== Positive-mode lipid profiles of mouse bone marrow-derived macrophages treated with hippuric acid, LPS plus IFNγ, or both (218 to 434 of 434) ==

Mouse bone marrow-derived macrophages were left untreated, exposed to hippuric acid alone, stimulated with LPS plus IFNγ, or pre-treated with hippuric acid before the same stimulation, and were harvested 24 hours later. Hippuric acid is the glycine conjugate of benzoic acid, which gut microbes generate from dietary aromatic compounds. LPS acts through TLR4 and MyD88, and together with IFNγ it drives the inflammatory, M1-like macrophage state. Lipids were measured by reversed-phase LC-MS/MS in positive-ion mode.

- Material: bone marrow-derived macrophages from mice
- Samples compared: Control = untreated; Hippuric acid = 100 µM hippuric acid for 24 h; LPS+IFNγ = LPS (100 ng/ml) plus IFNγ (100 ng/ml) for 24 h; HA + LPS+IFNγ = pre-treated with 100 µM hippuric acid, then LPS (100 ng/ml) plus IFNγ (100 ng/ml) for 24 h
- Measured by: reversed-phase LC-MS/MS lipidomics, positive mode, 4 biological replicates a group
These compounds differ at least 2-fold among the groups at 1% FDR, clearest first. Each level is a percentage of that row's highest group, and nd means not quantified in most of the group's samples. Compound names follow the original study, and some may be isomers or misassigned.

Name	Control	Hippuric acid	LPS+IFNγ	HA + LPS+IFNγ
TG O-20:0_16:0_22:4	100	98	29	32
PC 15:0_18:1	26	31	99	100
PC 19:1_21:1	29	33	100	78
PC 20:3_20:4	100	72	18	28
TG 18:1e_16:0_18:1	38	31	88	100
Cer 17:0;O3/23:0	80	100	25	27
PC 17:0_20:3	100	99	23	12
PC O-20:4_20:3	90	100	28	28
SM 35:0;O2	34	27	100	92
LPC 17:0	84	100	20	26
PC 18:1_18:1	32	35	100	99
SM 40:4;O3	100	93	32	36
TG 18:0_16:0_22:4	33	36	92	100
PC O-20:2_22:3	100	100	28	23
Cer 17:0;O4/24:0	84	100	29	28
PC O-16:1_22:4	84	100	27	19
PC O-20:2_22:4	100	99	30	26
PS 16:0_14:0	26	31	100	68
LPC O-18:2	84	100	22	24
TG 18:0_22:5_22:6	32	34	100	96
LPC 15:0	73	100	19	27
LPC 18:0	88	100	23	27
TG 20:0_18:1_22:4	23	15	89	100
PC O-18:0_16:0	100	98	39	30
PS 18:1_24:0	94	100	41	31
PE 18:0_22:3	33	33	100	79
LPC O-20:0	72	100	22	25
CE 20:3	69	100	24	29
PC 20:5_22:6	100	88	34	16
LPC 19:0	80	100	24	30
PC 18:1_22:1	100	72	23	31
TG 15:0_14:0_18:1	14	10	100	100
PC 16:0_18:2	28	30	94	100
PC O-18:3_22:4	100	86	23	24
PC O-20:0_22:4	92	100	36	31
PS 17:0_18:2	32	26	100	92
PE 22:2_20:4	32	32	100	77
LPC 20:0	85	100	24	28
LPC 20:4	51	100	8	24
PC O-16:1_20:4	96	100	33	28
LPC 20:3	78	100	23	31
PC O-20:4_20:4	100	90	26	29
SM 39:4;O2	100	82	26	26
SM 41:1;O2	33	36	100	74
PC O-16:1_17:0	82	100	56	18
PC O-16:0_20:4	100	98	36	41
SM 40:4;O2	100	81	23	50
PC O-18:1_22:6	100	90	39	37
TG 20:3_18:2_20:3	37	38	100	97
Cer 17:0;O3/16:0	97	100	30	40
PE 16:1_20:4	21	24	86	100
TG 22:4_20:4_22:5	96	100	31	23
PC 18:0_18:2	38	40	100	96
PC 18:1_18:2	37	38	100	100
TG 18:1_20:4_22:5	34	41	100	100
SM 42:1;O2	33	34	100	83
PE 18:0_20:3	41	41	100	83
Cer 22:0;O2/24:0	80	100	18	19
PC O-14:0_16:0	100	95	34	36
TG 18:1_20:3_20:4	34	35	100	83
Cer 17:1;O2/16:0	100	100	32	45
LPC O-20:1	85	100	35	32
PC O-14:0_20:4	100	99	35	37
TG 8:0_10:0_10:0	100	80	15	21
CE 18:2	79	100	24	26
PS 16:0_20:3	27	24	100	92
PE 17:0_18:1	25	28	100	56
Cer 18:1;O3/26:0;O	85	100	9	16
PC O-18:2_22:6	100	96	29	23
PS 18:1_18:1	37	39	100	100
Cer 18:0;O2/22:0	33	34	79	100
PC O-20:3_18:0	33	38	100	59
SM 33:2;O2	66	100	34	31
CAR 18:2	34	30	100	99
PC 14:0_16:0	40	43	99	100
Coenzyme Q6	100	99	36	17
PC 19:1_16:0	41	43	100	86
Coenzyme Q9	100	99	36	19
TG 16:0_20:3_22:6	39	40	100	95
PC O-18:3_21:1	98	100	45	40
Cer 44:2;O3	81	100	10	15
TG 18:1e_16:0_16:0	44	35	80	100
PC O-20:2_22:5	96	100	35	42
Coenzyme Q7	98	100	35	18
PE 22:4_20:4	100	78	28	26
PC O-20:4_18:1	97	100	39	44
PE 18:0_18:1	41	41	100	83
PC O-16:2_22:5	100	71	39	36
LSM 20:0;O3	100	85	34	52
TG O-16:0_18:0_22:4	100	99	41	46
TG 16:0_20:4_20:4	36	37	100	87
SM 41:0;O2	37	39	100	84
PC O-20:3_22:4	100	98	45	36
Cer 18:1;O2/24:0;O	93	100	33	36
Cer 18:1;O/22:0	34	36	72	100
Cer 36:0;O2	100	54	16	22
PS 16:0_16:0	100	87	36	35
PE 18:1_20:4	43	42	100	95
PS 17:0_22:6	33	35	100	97
TG 22:4_20:4_22:4	92	100	47	19
PC 19:1_23:0	37	45	100	78
SM 32:2;O2	70	100	32	36
Coenzyme Q8	100	88	37	23
PS 16:0_22:6	43	41	100	83
PS 18:1_22:5	39	41	100	99
Cer 34:1;O2	95	100	36	40
SM 38:3;O3	100	97	42	44
PC 20:4_21:1	37	35	100	62
Cer 18:0;O/24:1	100	89	45	45
LPC 22:3	66	100	26	33
Cer 42:2;O2	86	100	38	40
PC 20:5_22:4	100	92	42	44
Cer 17:0;O3/22:0	87	100	44	43
TG 18:1_17:1_22:5	14	12	100	50
PC O-18:1_22:4	97	100	51	45
PC O-16:1_16:1	100	91	37	33
TG 8:0_8:0_10:0	99	100	35	45
PC 18:0_22:6	100	98	44	47
TG 18:1_22:6_24:1	40	41	100	98
CAR 15:0	22	25	78	100
PE O-18:0_22:4	100	97	45	47
SM 18:1;O2/21:0	100	92	47	35
PC 22:4_20:4	100	98	39	40
CE 20:2	78	100	34	40
SM 18:1;O2/21:1	100	93	43	34
Cer 18:1;O2/20:0	99	100	40	46
PC O-20:3_18:1	97	100	54	50
SM 33:0;O2	43	47	100	97
PS 18:1_22:4	31	38	100	81
PG 22:3_22:4	100	62	28	24
TG 16:0_14:0_17:0	33	41	99	100
Cer 18:0;O/18:0	100	85	42	49
DG 18:0_18:0	88	100	17	18
TG O-16:0_18:1_22:6	44	43	87	100
PC O-16:0_22:5	91	100	30	8
Cer 41:1;O3 or Cer 18:0;O3/23:1	90	100	42	46
SM 36:2;O2	94	100	43	43
PC 20:0_22:4	36	46	100	56
PC O-18:1_15:0	100	96	47	51
Cer 18:0;O3/20:0	97	100	40	47
PE 20:1_22:2	34	34	100	80
TG O-16:0_20:4_22:4	100	99	41	47
PC 15:0_16:1	34	47	93	100
PC 15:0_22:6	35	51	100	68
Cer 18:0;O/23:0	100	91	48	45
LPC 22:1	85	100	27	40
CAR 19:1	32	52	100	98
TG 18:0_18:0_22:4	46	53	92	100
SM 18:1;O2/19:0	100	92	46	37
SM 40:1;O2	30	35	100	68
CAR 18:0	32	35	94	100
TG 12:0_14:0_14:0	41	35	100	59
Cer 18:1;O2/23:1	91	100	45	48
PC O-18:2_22:4	100	99	52	46
Cer 18:1;O2/22:1	97	100	45	49
TG 18:0_16:0_19:0	37	33	91	100
PC 16:0_16:1	23	24	100	44
PE O-18:2_24:2	95	100	62	43
Cer 17:1;O2/22:0	98	100	47	49
PC O-20:2_20:1	86	100	27	27
PC 14:0_22:4	39	44	100	95
Cer 17:0;O/24:1	30	29	100	95
PC O-20:1_22:4	91	100	58	44
TG 16:0_20:4_24:1	43	45	91	100
Cer 18:1;O3/22:0	85	100	46	44
TG O-20:0_16:0_22:5	99	100	47	51
PC 20:5_18:2	35	40	100	78
Cer 18:1;O3/24:0	100	100	54	47
TG 18:1_20:4_20:4	44	46	99	100
DG 16:0_18:1	30	23	100	85
PC O-18:2_20:1	96	100	71	42
SM 35:4;O2	100	88	39	48
Cer 18:2;O2/22:0	95	100	49	48
CE 18:1	97	100	41	54
Cer 18:1;O3/23:1	91	100	38	39
Cer 18:2;O2/26:0	87	100	18	34
Cer 18:0;O2/24:2	29	34	88	100
SM 35:2;O3	81	100	54	34
PE P-18:0_24:1	100	91	59	34
PE P-16:0_20:4	80	100	16	52
PC 17:0_18:1	30	31	100	94
PS 18:1_24:1	99	100	55	49
SM 18:1;O3/16:1	81	100	42	42
LPC 22:0	82	100	46	49
PC O-12:0_20:4	86	100	60	47
TG 18:0_22:3_22:4	20	30	100	36
DG 18:0_16:0	98	100	33	41
SM 30:1;O2	76	100	48	45
PC O-16:2_18:0	87	100	55	38
TG 18:1_22:5_22:5	33	56	100	93
PE O-16:1_20:3	51	42	100	70
PE P-16:0_20:3	50	42	100	70
LPC 24:1	73	100	45	53
PC O-18:0_22:4	90	100	77	49
SM 36:3;O2	100	64	34	44
LSM 23:2;O2	100	88	37	55
PE 22:5_20:4	100	82	49	41
PC 18:4_18:1	100	66	39	67
SM 18:1;O2/13:0	100	86	57	46
SM 32:1;O3	71	100	52	49
PE P-20:0_22:5	100	89	57	42
Cer 16:1;O2/16:0	100	81	36	43
TG 18:0_20:3_20:4	33	43	91	100
PE O-20:2_22:5	49	42	100	62
PE O-18:1_18:2	55	44	100	64
LPC 24:2	67	100	48	52
Cer 18:0;O3/16:1	69	100	41	54
PE P-18:0_22:1	40	37	100	45
PC O-14:1_20:4	100	84	60	33
Cer 18:0;O3/17:0	100	80	48	85
PC 20:2_22:4	35	51	100	82
Cer 18:1;O2/17:0	100	75	48	85
SM 39:4;O3	100	76	88	40
Hex2Cer 18:1;O2/24:1	100	94	62	45
PE P-16:0_20:5	55	43	100	75
PC 22:2_20:4	39	41	100	93
PE O-18:2_22:4	100	89	79	49